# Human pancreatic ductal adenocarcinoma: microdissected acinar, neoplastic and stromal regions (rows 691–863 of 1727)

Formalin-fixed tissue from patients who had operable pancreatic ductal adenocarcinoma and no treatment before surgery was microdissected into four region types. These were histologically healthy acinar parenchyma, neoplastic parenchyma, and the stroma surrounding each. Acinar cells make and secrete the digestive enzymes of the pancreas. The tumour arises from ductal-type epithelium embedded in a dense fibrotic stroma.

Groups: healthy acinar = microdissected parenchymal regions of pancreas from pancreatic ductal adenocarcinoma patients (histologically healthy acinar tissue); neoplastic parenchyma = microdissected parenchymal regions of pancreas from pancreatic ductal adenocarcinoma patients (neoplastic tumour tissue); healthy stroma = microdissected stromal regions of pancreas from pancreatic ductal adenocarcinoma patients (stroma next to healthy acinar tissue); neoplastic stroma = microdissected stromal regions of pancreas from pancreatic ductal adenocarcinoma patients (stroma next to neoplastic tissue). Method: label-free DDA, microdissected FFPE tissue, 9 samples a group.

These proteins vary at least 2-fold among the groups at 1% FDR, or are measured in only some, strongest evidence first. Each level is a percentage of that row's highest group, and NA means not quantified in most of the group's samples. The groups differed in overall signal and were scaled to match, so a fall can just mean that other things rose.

- SORBS1 Sorbin and SH3 domain-containing protein 1 — healthy acinar = 23, neoplastic parenchyma = 35, healthy stroma = 100, neoplastic stroma = 96
- PLS3 Plastin-3 — healthy acinar = 36, neoplastic parenchyma = 68, healthy stroma = 84, neoplastic stroma = 100
- SF3B6 Splicing factor 3B subunit 6 — healthy acinar = 100, neoplastic parenchyma = 96, healthy stroma = 61, neoplastic stroma = 26
- SELENOF Selenoprotein F — healthy acinar = 78, neoplastic parenchyma = 100, healthy stroma = 41, neoplastic stroma = 19
- ARMC10 Armadillo repeat-containing protein 10 — healthy acinar = 71, neoplastic parenchyma = 100, healthy stroma = 30, neoplastic stroma = 27
- SQSTM1 Sequestosome-1 — healthy acinar = 8, neoplastic parenchyma = 67, healthy stroma = 100, neoplastic stroma = 83
- HMCN1 Hemicentin-1 — healthy acinar = 21, neoplastic parenchyma = 17, healthy stroma = 100, neoplastic stroma = 86
- CIB1 Calcium and integrin-binding protein 1 — healthy acinar = 55, neoplastic parenchyma = 100, healthy stroma = 26, neoplastic stroma = 29
- CAPS Calcyphosin — healthy acinar = 34, neoplastic parenchyma = 100, healthy stroma = 24, neoplastic stroma = 29
- PHLDB1 Pleckstrin homology-like domain family B member 1 — healthy acinar = 33, neoplastic parenchyma = 23, healthy stroma = 63, neoplastic stroma = 100
- TPM1 Tropomyosin alpha-1 chain — healthy acinar = 27, neoplastic parenchyma = 31, healthy stroma = 83, neoplastic stroma = 100
- ANKRD22 Ankyrin repeat domain-containing protein 22 — healthy acinar = 37, neoplastic parenchyma = 100, healthy stroma = 25, neoplastic stroma = 17
- EVPL Envoplakin — healthy acinar = 23, neoplastic parenchyma = 100, healthy stroma = 34, neoplastic stroma = 54
- GPT Alanine aminotransferase 1 — healthy acinar = 100, neoplastic parenchyma = 13, healthy stroma = 36, neoplastic stroma = 25
- VAT1 Synaptic vesicle membrane protein VAT-1 homolog — healthy acinar = 47, neoplastic parenchyma = 31, healthy stroma = 100, neoplastic stroma = 99
- HMGA1 High mobility group protein HMG-I/HMG-Y — healthy acinar = 26, neoplastic parenchyma = 100, healthy stroma = 40, neoplastic stroma = 25
- CAMK2G Calcium/calmodulin-dependent protein kinase type II subunit gamma — healthy acinar = 9, neoplastic parenchyma = 100, healthy stroma = 14, neoplastic stroma = 26
- RPL26 Large ribosomal subunit protein uL24 — healthy acinar = 100, neoplastic parenchyma = 39, healthy stroma = 48, neoplastic stroma = 23
- CRABP2 Cellular retinoic acid-binding protein 2 — healthy acinar = 15, neoplastic parenchyma = 100, healthy stroma = 56, neoplastic stroma = 58
- DKC1 H/ACA ribonucleoprotein complex subunit DKC1 — healthy acinar = 89, neoplastic parenchyma = 100, healthy stroma = 40, neoplastic stroma = 34
- USP48 Ubiquitin carboxyl-terminal hydrolase 48 — healthy acinar = 55, neoplastic parenchyma = 100, healthy stroma = 35, neoplastic stroma = 17
- SRPX Sushi repeat-containing protein SRPX — healthy acinar = 23, neoplastic parenchyma = 19, healthy stroma = 60, neoplastic stroma = 100
- GOSR2 Golgi SNAP receptor complex member 2 — healthy acinar = 100, neoplastic parenchyma = 68, healthy stroma = 48, neoplastic stroma = 18
- MAP2 Microtubule-associated protein 2 — healthy acinar = 100, neoplastic parenchyma = 11, healthy stroma = 36, neoplastic stroma = 65
- RPN1 Dolichyl-diphosphooligosaccharide--protein glycosyltransferase subunit 1 — healthy acinar = 100, neoplastic parenchyma = 44, healthy stroma = 39, neoplastic stroma = 33
- MST1 Hepatocyte growth factor-like protein — healthy acinar = 22, neoplastic parenchyma = NA, healthy stroma = 58, neoplastic stroma = 100
- CPN1 Carboxypeptidase N catalytic chain — healthy acinar = 10, neoplastic parenchyma = 13, healthy stroma = 100, neoplastic stroma = NA
- S100A11 Protein S100-A11 — healthy acinar = 13, neoplastic parenchyma = 100, healthy stroma = 25, neoplastic stroma = 32
- C8B Complement component C8 beta chain — healthy acinar = 23, neoplastic parenchyma = 48, healthy stroma = 100, neoplastic stroma = 88
- COQ9 Ubiquinone biosynthesis protein COQ9, mitochondrial — healthy acinar = 100, neoplastic parenchyma = 89, healthy stroma = 26, neoplastic stroma = NA
- ERO1B ERO1-like protein beta — healthy acinar = 100, neoplastic parenchyma = 21, healthy stroma = 29, neoplastic stroma = 33
- DNM1 Dynamin-1 — healthy acinar = 25, neoplastic parenchyma = 20, healthy stroma = 26, neoplastic stroma = 100
- TFF3 Trefoil factor 3 — healthy acinar = 13, neoplastic parenchyma = 100, healthy stroma = 62, neoplastic stroma = 41
- GAA Lysosomal alpha-glucosidase — healthy acinar = 83, neoplastic parenchyma = 23, healthy stroma = 100, neoplastic stroma = 81
- AKR1C3 Aldo-keto reductase family 1 member C3 — healthy acinar = 38, neoplastic parenchyma = 100, healthy stroma = 28, neoplastic stroma = 25
- KANK4 KN motif and ankyrin repeat domain-containing protein 4 — healthy acinar = 100, neoplastic parenchyma = 14, healthy stroma = 43, neoplastic stroma = 72
- CPVL Probable serine carboxypeptidase CPVL — healthy acinar = 44, neoplastic parenchyma = 21, healthy stroma = 98, neoplastic stroma = 100
- TUBA1A Tubulin alpha-1A chain — healthy acinar = 46, neoplastic parenchyma = 30, healthy stroma = 84, neoplastic stroma = 100
- PLS1 Plastin-1 — healthy acinar = 24, neoplastic parenchyma = 100, healthy stroma = 35, neoplastic stroma = 50
- BMS1 Ribosome biogenesis protein BMS1 homolog — healthy acinar = 92, neoplastic parenchyma = 49, healthy stroma = 100, neoplastic stroma = 9
- AZGP1 Zinc-alpha-2-glycoprotein — healthy acinar = 41, neoplastic parenchyma = 25, healthy stroma = 64, neoplastic stroma = 100
- RPL35A Large ribosomal subunit protein eL33 — healthy acinar = 100, neoplastic parenchyma = 44, healthy stroma = 53, neoplastic stroma = 26
- RPS27 Small ribosomal subunit protein eS27 — healthy acinar = 100, neoplastic parenchyma = 51, healthy stroma = 43, neoplastic stroma = 33
- SMCHD1 Structural maintenance of chromosomes flexible hinge domain-containing protein 1 — healthy acinar = 22, neoplastic parenchyma = 100, healthy stroma = 37, neoplastic stroma = 23
- S100A16 Protein S100-A16 — healthy acinar = 28, neoplastic parenchyma = 100, healthy stroma = 55, neoplastic stroma = 90
- MLYCD Malonyl-CoA decarboxylase, mitochondrial — healthy acinar = 100, neoplastic parenchyma = 34, healthy stroma = 15, neoplastic stroma = 21
- APOC2 Apolipoprotein C-II — healthy acinar = 14, neoplastic parenchyma = 23, healthy stroma = 100, neoplastic stroma = 86
- MTIF2 Translation initiation factor IF-2, mitochondrial — healthy acinar = 68, neoplastic parenchyma = 100, healthy stroma = 37, neoplastic stroma = 16
- CYP3A5 Cytochrome P450 3A5 — healthy acinar = 68, neoplastic parenchyma = 100, healthy stroma = 26, neoplastic stroma = 21
- LAMA3 Laminin subunit alpha-3 — healthy acinar = 17, neoplastic parenchyma = 30, healthy stroma = 23, neoplastic stroma = 100
- MRPL10 Large ribosomal subunit protein uL10m — healthy acinar = 100, neoplastic parenchyma = 17, healthy stroma = 15, neoplastic stroma = NA
- RANBP9 Ran-binding protein 9 — healthy acinar = 30, neoplastic parenchyma = 15, healthy stroma = 69, neoplastic stroma = 100
- ZFYVE19 Abscission/NoCut checkpoint regulator — healthy acinar = 27, neoplastic parenchyma = 26, healthy stroma = 100, neoplastic stroma = 93
- MRPL24 Large ribosomal subunit protein uL24m — healthy acinar = 66, neoplastic parenchyma = 100, healthy stroma = 26, neoplastic stroma = 25
- YTHDC2 3'-5' RNA helicase YTHDC2 — healthy acinar = 53, neoplastic parenchyma = 20, healthy stroma = 93, neoplastic stroma = 100
- ERMP1 Endoplasmic reticulum metallopeptidase 1 — healthy acinar = 9, neoplastic parenchyma = 16, healthy stroma = 59, neoplastic stroma = 100
- IDH3B Isocitrate dehydrogenase [NAD] subunit beta, mitochondrial — healthy acinar = 90, neoplastic parenchyma = 100, healthy stroma = 32, neoplastic stroma = 40
- TLN1 Talin-1 — healthy acinar = 51, neoplastic parenchyma = 34, healthy stroma = 80, neoplastic stroma = 100
- SRP54 Signal recognition particle subunit SRP54 — healthy acinar = 100, neoplastic parenchyma = 25, healthy stroma = 35, neoplastic stroma = 27
- ARG1 Arginase-1 — healthy acinar = 20, neoplastic parenchyma = 26, healthy stroma = 40, neoplastic stroma = 100
- FUT3 3-galactosyl-N-acetylglucosaminide 4-alpha-L-fucosyltransferase FUT3 — healthy acinar = 18, neoplastic parenchyma = 100, healthy stroma = 59, neoplastic stroma = 63
- RNASE3 Eosinophil cationic protein — healthy acinar = 100, neoplastic parenchyma = 12, healthy stroma = 70, neoplastic stroma = 78
- SERPINA6 Corticosteroid-binding globulin — healthy acinar = 38, neoplastic parenchyma = 17, healthy stroma = 87, neoplastic stroma = 100
- DDRGK1 DDRGK domain-containing protein 1 — healthy acinar = 100, neoplastic parenchyma = 35, healthy stroma = 39, neoplastic stroma = 29
- C8G Complement component C8 gamma chain — healthy acinar = 32, neoplastic parenchyma = 26, healthy stroma = 100, neoplastic stroma = 93
- TMT1A Thiol S-methyltransferase TMT1A — healthy acinar = 56, neoplastic parenchyma = 11, healthy stroma = 100, neoplastic stroma = 80
- MAP1LC3B Microtubule-associated protein 1 light chain 3 beta — healthy acinar = 33, neoplastic parenchyma = 22, healthy stroma = 96, neoplastic stroma = 100
- ECHS1 Enoyl-CoA hydratase, mitochondrial — healthy acinar = 81, neoplastic parenchyma = 100, healthy stroma = 40, neoplastic stroma = 33
- SDF2L1 Stromal cell-derived factor 2-like protein 1 — healthy acinar = 100, neoplastic parenchyma = 13, healthy stroma = 25, neoplastic stroma = 15
- TGM2 Protein-glutamine gamma-glutamyltransferase 2 — healthy acinar = 29, neoplastic parenchyma = 40, healthy stroma = 83, neoplastic stroma = 100
- MZB1 Marginal zone B- and B1-cell-specific protein — healthy acinar = 18, neoplastic parenchyma = 27, healthy stroma = 82, neoplastic stroma = 100
- SPCS2 Signal peptidase complex subunit 2 — healthy acinar = 100, neoplastic parenchyma = 42, healthy stroma = 33, neoplastic stroma = 27
- DNAJC8 DnaJ homolog subfamily C member 8 — healthy acinar = 29, neoplastic parenchyma = 17, healthy stroma = 100, neoplastic stroma = 94
- PYGB Glycogen phosphorylase, brain form — healthy acinar = 34, neoplastic parenchyma = 100, healthy stroma = 39, neoplastic stroma = 52
- PDIA6 Protein disulfide-isomerase A6 — healthy acinar = 100, neoplastic parenchyma = 46, healthy stroma = 50, neoplastic stroma = 43
- TLN2 Talin-2 — healthy acinar = 44, neoplastic parenchyma = 29, healthy stroma = 68, neoplastic stroma = 100
- RPS6 Small ribosomal subunit protein eS6 — healthy acinar = 100, neoplastic parenchyma = 36, healthy stroma = 38, neoplastic stroma = 28
- IGLC3 Immunoglobulin lambda constant 3 — healthy acinar = 37, neoplastic parenchyma = 23, healthy stroma = 78, neoplastic stroma = 100
- RPS8 Small ribosomal subunit protein eS8 — healthy acinar = 100, neoplastic parenchyma = 46, healthy stroma = 40, neoplastic stroma = 31
- RAP1GAP Rap1 GTPase-activating protein 1 — healthy acinar = 100, neoplastic parenchyma = 32, healthy stroma = 20, neoplastic stroma = 23
- SLC44A4 Choline transporter-like protein 4 — healthy acinar = 19, neoplastic parenchyma = 100, healthy stroma = 13, neoplastic stroma = 26
- FKBP2 Peptidyl-prolyl cis-trans isomerase FKBP2 — healthy acinar = 100, neoplastic parenchyma = 30, healthy stroma = 30, neoplastic stroma = 27
- CAV1 Caveolin-1 — healthy acinar = 31, neoplastic parenchyma = 17, healthy stroma = 63, neoplastic stroma = 100
- CERS2 Ceramide synthase 2 — healthy acinar = 69, neoplastic parenchyma = 100, healthy stroma = 42, neoplastic stroma = 19
- CMBL Carboxymethylenebutenolidase homolog — healthy acinar = 42, neoplastic parenchyma = 100, healthy stroma = 39, neoplastic stroma = 25
- VDAC1 Non-selective voltage-gated ion channel VDAC1 — healthy acinar = 56, neoplastic parenchyma = 100, healthy stroma = 32, neoplastic stroma = 52
- NNT NAD(P) transhydrogenase, mitochondrial — healthy acinar = 100, neoplastic parenchyma = 69, healthy stroma = 39, neoplastic stroma = 36
- CPB2 Carboxypeptidase B2 — healthy acinar = 24, neoplastic parenchyma = 22, healthy stroma = 100, neoplastic stroma = 71
- RUNDC1 RUN domain-containing protein 1 — healthy acinar = 24, neoplastic parenchyma = 36, healthy stroma = 100, neoplastic stroma = 71
- NAA10 N-alpha-acetyltransferase 10 — healthy acinar = 100, neoplastic parenchyma = 59, healthy stroma = 50, neoplastic stroma = 20
- HTRA3 Serine protease HTRA3 — healthy acinar = 18, neoplastic parenchyma = 28, healthy stroma = 20, neoplastic stroma = 100
- GFM1 Elongation factor G, mitochondrial — healthy acinar = 100, neoplastic parenchyma = 98, healthy stroma = 28, neoplastic stroma = 33
- GFPT1 Glutamine--fructose-6-phosphate aminotransferase [isomerizing] 1 — healthy acinar = 100, neoplastic parenchyma = 93, healthy stroma = 28, neoplastic stroma = 33
- LPP Lipoma-preferred partner — healthy acinar = 26, neoplastic parenchyma = 40, healthy stroma = 81, neoplastic stroma = 100
- MUC5AC Mucin-5AC — healthy acinar = 22, neoplastic parenchyma = 100, healthy stroma = 66, neoplastic stroma = 66
- UTP25 U3 small nucleolar RNA-associated protein 25 homolog — healthy acinar = 23, neoplastic parenchyma = 22, healthy stroma = 100, neoplastic stroma = 80
- SRPRA Signal recognition particle receptor subunit alpha — healthy acinar = 100, neoplastic parenchyma = 34, healthy stroma = 30, neoplastic stroma = 40
- RPL8 Large ribosomal subunit protein uL2 — healthy acinar = 100, neoplastic parenchyma = 54, healthy stroma = 20, neoplastic stroma = 23
- SOD3 Extracellular superoxide dismutase [Cu-Zn] — healthy acinar = 39, neoplastic parenchyma = 18, healthy stroma = 71, neoplastic stroma = 100
- B3GAT3 Galactosylgalactosylxylosylprotein 3-beta-glucuronosyltransferase 3 — healthy acinar = 16, neoplastic parenchyma = 28, healthy stroma = 100, neoplastic stroma = NA
- CFL1 Cofilin-1 — healthy acinar = 30, neoplastic parenchyma = 66, healthy stroma = 54, neoplastic stroma = 100
- C2CD5 C2 domain-containing protein 5 — healthy acinar = 54, neoplastic parenchyma = 100, healthy stroma = 17, neoplastic stroma = 71
- CST1 Cystatin-SN — healthy acinar = 19, neoplastic parenchyma = 33, healthy stroma = 62, neoplastic stroma = 100
- CWC15 Spliceosome-associated protein CWC15 homolog — healthy acinar = 17, neoplastic parenchyma = 72, healthy stroma = 80, neoplastic stroma = 100
- PDLIM2 PDZ and LIM domain protein 2 — healthy acinar = 19, neoplastic parenchyma = 33, healthy stroma = 100, neoplastic stroma = 97
- SPON1 Spondin-1 — healthy acinar = 32, neoplastic parenchyma = 53, healthy stroma = 92, neoplastic stroma = 100
- CYP1B1 Cytochrome P450 1B1 — healthy acinar = 29, neoplastic parenchyma = 21, healthy stroma = 94, neoplastic stroma = 100
- TM7SF2 Delta(14)-sterol reductase TM7SF2 — healthy acinar = 100, neoplastic parenchyma = 55, healthy stroma = 40, neoplastic stroma = 15
- WASL Actin nucleation-promoting factor WASL — healthy acinar = 19, neoplastic parenchyma = 29, healthy stroma = 25, neoplastic stroma = 100
- TECR Very-long-chain enoyl-CoA reductase — healthy acinar = 100, neoplastic parenchyma = 83, healthy stroma = 50, neoplastic stroma = 37
- IGKV4-1 Immunoglobulin kappa variable 4-1 — healthy acinar = 20, neoplastic parenchyma = 21, healthy stroma = 60, neoplastic stroma = 100
- RPL18A Large ribosomal subunit protein eL20 — healthy acinar = 100, neoplastic parenchyma = 51, healthy stroma = 32, neoplastic stroma = 27
- ITIH3 Inter-alpha-trypsin inhibitor heavy chain H3 — healthy acinar = 22, neoplastic parenchyma = 35, healthy stroma = 87, neoplastic stroma = 100
- HYOU1 Hypoxia up-regulated protein 1 — healthy acinar = 100, neoplastic parenchyma = 38, healthy stroma = 48, neoplastic stroma = 44
- ICAM3 Intercellular adhesion molecule 3 — healthy acinar = 12, neoplastic parenchyma = 15, healthy stroma = 70, neoplastic stroma = 100
- CFD Complement factor D — healthy acinar = 32, neoplastic parenchyma = 14, healthy stroma = 100, neoplastic stroma = 96
- COL17A1 Collagen alpha-1(XVII) chain — healthy acinar = 15, neoplastic parenchyma = 96, healthy stroma = 51, neoplastic stroma = 100
- OSTC Oligosaccharyltransferase complex subunit OSTC — healthy acinar = 100, neoplastic parenchyma = 27, healthy stroma = 28, neoplastic stroma = 29
- IGKV3D-20 Immunoglobulin kappa variable 3D-20 — healthy acinar = 25, neoplastic parenchyma = 16, healthy stroma = 57, neoplastic stroma = 100
- SYNE3 Nesprin-3 — healthy acinar = 37, neoplastic parenchyma = 13, healthy stroma = 100, neoplastic stroma = 43
- MOB4 MOB-like protein phocein — healthy acinar = 23, neoplastic parenchyma = 37, healthy stroma = 100, neoplastic stroma = 90
- COG8 Conserved oligomeric Golgi complex subunit 8 — healthy acinar = 81, neoplastic parenchyma = 100, healthy stroma = 42, neoplastic stroma = 19
- DAGLB Diacylglycerol lipase-beta — healthy acinar = 17, neoplastic parenchyma = 19, healthy stroma = 61, neoplastic stroma = 100
- PRPH Peripherin — healthy acinar = 26, neoplastic parenchyma = 16, healthy stroma = 100, neoplastic stroma = 22
- PPP1R18 Phostensin — healthy acinar = 21, neoplastic parenchyma = 31, healthy stroma = 100, neoplastic stroma = 91
- MMP14 Matrix metalloproteinase-14 — healthy acinar = 25, neoplastic parenchyma = 15, healthy stroma = 68, neoplastic stroma = 100
- COL18A1 Collagen alpha-1(XVIII) chain — healthy acinar = 100, neoplastic parenchyma = 30, healthy stroma = 84, neoplastic stroma = 74
- MUC13 Mucin-13 — healthy acinar = 14, neoplastic parenchyma = 100, healthy stroma = 31, neoplastic stroma = 68
- MYL6B Myosin light chain 6B — healthy acinar = 20, neoplastic parenchyma = 38, healthy stroma = 57, neoplastic stroma = 100
- STARD10 START domain-containing protein 10 — healthy acinar = 90, neoplastic parenchyma = 100, healthy stroma = 32, neoplastic stroma = 26
- EPS8L2 Epidermal growth factor receptor kinase substrate 8-like protein 2 — healthy acinar = 41, neoplastic parenchyma = 100, healthy stroma = 29, neoplastic stroma = 30
- SMPDL3A Cyclic GMP-AMP phosphodiesterase SMPDL3A — healthy acinar = 19, neoplastic parenchyma = 100, healthy stroma = NA, neoplastic stroma = NA
- ENTPD1 Ectonucleoside triphosphate diphosphohydrolase 1 — healthy acinar = 27, neoplastic parenchyma = 17, healthy stroma = 59, neoplastic stroma = 100
- SULT1A1 Sulfotransferase 1A1 — healthy acinar = 50, neoplastic parenchyma = 24, healthy stroma = 100, neoplastic stroma = 93
- TFIP11 Tuftelin-interacting protein 11 — healthy acinar = 31, neoplastic parenchyma = 12, healthy stroma = 100, neoplastic stroma = 83
- ESRP1 Epithelial splicing regulatory protein 1 — healthy acinar = 79, neoplastic parenchyma = 100, healthy stroma = 24, neoplastic stroma = 25
- GDA Guanine deaminase — healthy acinar = 24, neoplastic parenchyma = 100, healthy stroma = 58, neoplastic stroma = 63
- TMEM104 Transmembrane protein 104 — healthy acinar = 27, neoplastic parenchyma = 25, healthy stroma = 82, neoplastic stroma = 100
- TRUB1 Pseudouridylate synthase TRUB1 — healthy acinar = 55, neoplastic parenchyma = 15, healthy stroma = 100, neoplastic stroma = 54
- CDK10 Cyclin-dependent kinase 10 — healthy acinar = 100, neoplastic parenchyma = 68, healthy stroma = 28, neoplastic stroma = 27
- IFI30 Gamma-interferon-inducible lysosomal thiol reductase — healthy acinar = 14, neoplastic parenchyma = 21, healthy stroma = 58, neoplastic stroma = 100
- SLC33A1 Acetyl-coenzyme A transporter 1 — healthy acinar = 100, neoplastic parenchyma = 45, healthy stroma = 25, neoplastic stroma = 23
- STOML3 Stomatin-like protein 3 — healthy acinar = 42, neoplastic parenchyma = 26, healthy stroma = 97, neoplastic stroma = 100
- TTYH3 Protein tweety homolog 3 — healthy acinar = 17, neoplastic parenchyma = 42, healthy stroma = 100, neoplastic stroma = 63
- MMP23B Matrix metalloproteinase-23 — healthy acinar = 16, neoplastic parenchyma = 41, healthy stroma = 73, neoplastic stroma = 100
- RPL5 Large ribosomal subunit protein uL18 — healthy acinar = 100, neoplastic parenchyma = 70, healthy stroma = 47, neoplastic stroma = 30
- RPL34 Large ribosomal subunit protein eL34 — healthy acinar = 100, neoplastic parenchyma = 43, healthy stroma = 39, neoplastic stroma = 35
- RPL4 Large ribosomal subunit protein uL4 — healthy acinar = 100, neoplastic parenchyma = 41, healthy stroma = 44, neoplastic stroma = 44
- PGAM2 Phosphoglycerate mutase 2 — healthy acinar = 11, neoplastic parenchyma = 11, healthy stroma = NA, neoplastic stroma = 100
- IFIT2 Interferon-induced protein with tetratricopeptide repeats 2 — healthy acinar = 15, neoplastic parenchyma = 23, healthy stroma = 82, neoplastic stroma = 100
- FCGBP IgGFc-binding protein — healthy acinar = 23, neoplastic parenchyma = 100, healthy stroma = 45, neoplastic stroma = 55
- EIF3I Eukaryotic translation initiation factor 3 subunit I — healthy acinar = 100, neoplastic parenchyma = 38, healthy stroma = 37, neoplastic stroma = 35
- STK38L Serine/threonine-protein kinase 38-like — healthy acinar = 61, neoplastic parenchyma = 100, healthy stroma = 21, neoplastic stroma = 45
- RAP2B Ras-related protein Rap-2b — healthy acinar = 31, neoplastic parenchyma = 51, healthy stroma = 100, neoplastic stroma = 79
- CAMK1D Calcium/calmodulin-dependent protein kinase type 1D — healthy acinar = 100, neoplastic parenchyma = 27, healthy stroma = 49, neoplastic stroma = 21
- TPP1 Tripeptidyl-peptidase 1 — healthy acinar = 60, neoplastic parenchyma = 28, healthy stroma = 100, neoplastic stroma = 93
- A2ML1 Alpha-2-macroglobulin-like protein 1 — healthy acinar = 15, neoplastic parenchyma = 22, healthy stroma = 28, neoplastic stroma = 100
- VRK2 Serine/threonine-protein kinase VRK2 — healthy acinar = 45, neoplastic parenchyma = 13, healthy stroma = 45, neoplastic stroma = 100
- TOR1AIP2 Torsin-1A-interacting protein 2 — healthy acinar = 83, neoplastic parenchyma = 100, healthy stroma = 42, neoplastic stroma = 26
- GFAP Glial fibrillary acidic protein — healthy acinar = 13, neoplastic parenchyma = NA, healthy stroma = 42, neoplastic stroma = 100
- DOCK6 Dedicator of cytokinesis protein 6 — healthy acinar = 37, neoplastic parenchyma = 100, healthy stroma = 29, neoplastic stroma = 35
- RPL11 Large ribosomal subunit protein uL5 — healthy acinar = 100, neoplastic parenchyma = 30, healthy stroma = 29, neoplastic stroma = 26
- ALDH3B1 Aldehyde dehydrogenase family 3 member B1 — healthy acinar = 17, neoplastic parenchyma = 100, healthy stroma = 52, neoplastic stroma = 65
- YBX3 Y-box-binding protein 3 — healthy acinar = 100, neoplastic parenchyma = 26, healthy stroma = 28, neoplastic stroma = 23
- SIRPB1 Signal-regulatory protein beta-1 isoform 3 — healthy acinar = 37, neoplastic parenchyma = 20, healthy stroma = 100, neoplastic stroma = 70
- PHPT1 14 kDa phosphohistidine phosphatase — healthy acinar = 100, neoplastic parenchyma = 29, healthy stroma = 52, neoplastic stroma = 62
- MCAM Cell surface glycoprotein MUC18 — healthy acinar = 37, neoplastic parenchyma = 15, healthy stroma = 100, neoplastic stroma = 93
- PAK1 Serine/threonine-protein kinase PAK 1 — healthy acinar = 100, neoplastic parenchyma = 69, healthy stroma = 22, neoplastic stroma = 35
- NSDHL Sterol-4-alpha-carboxylate 3-dehydrogenase, decarboxylating — healthy acinar = 24, neoplastic parenchyma = 100, healthy stroma = 16, neoplastic stroma = 15
- CALHM5 Calcium homeostasis modulator protein 5 — healthy acinar = 17, neoplastic parenchyma = NA, healthy stroma = 100, neoplastic stroma = NA
- RASAL3 RAS protein activator like-3 — healthy acinar = 39, neoplastic parenchyma = 15, healthy stroma = 100, neoplastic stroma = 78
- THSD4 Thrombospondin type-1 domain-containing protein 4 — healthy acinar = 18, neoplastic parenchyma = 18, healthy stroma = 41, neoplastic stroma = 100
- CSRP1 Cysteine and glycine-rich protein 1 — healthy acinar = 29, neoplastic parenchyma = 33, healthy stroma = 69, neoplastic stroma = 100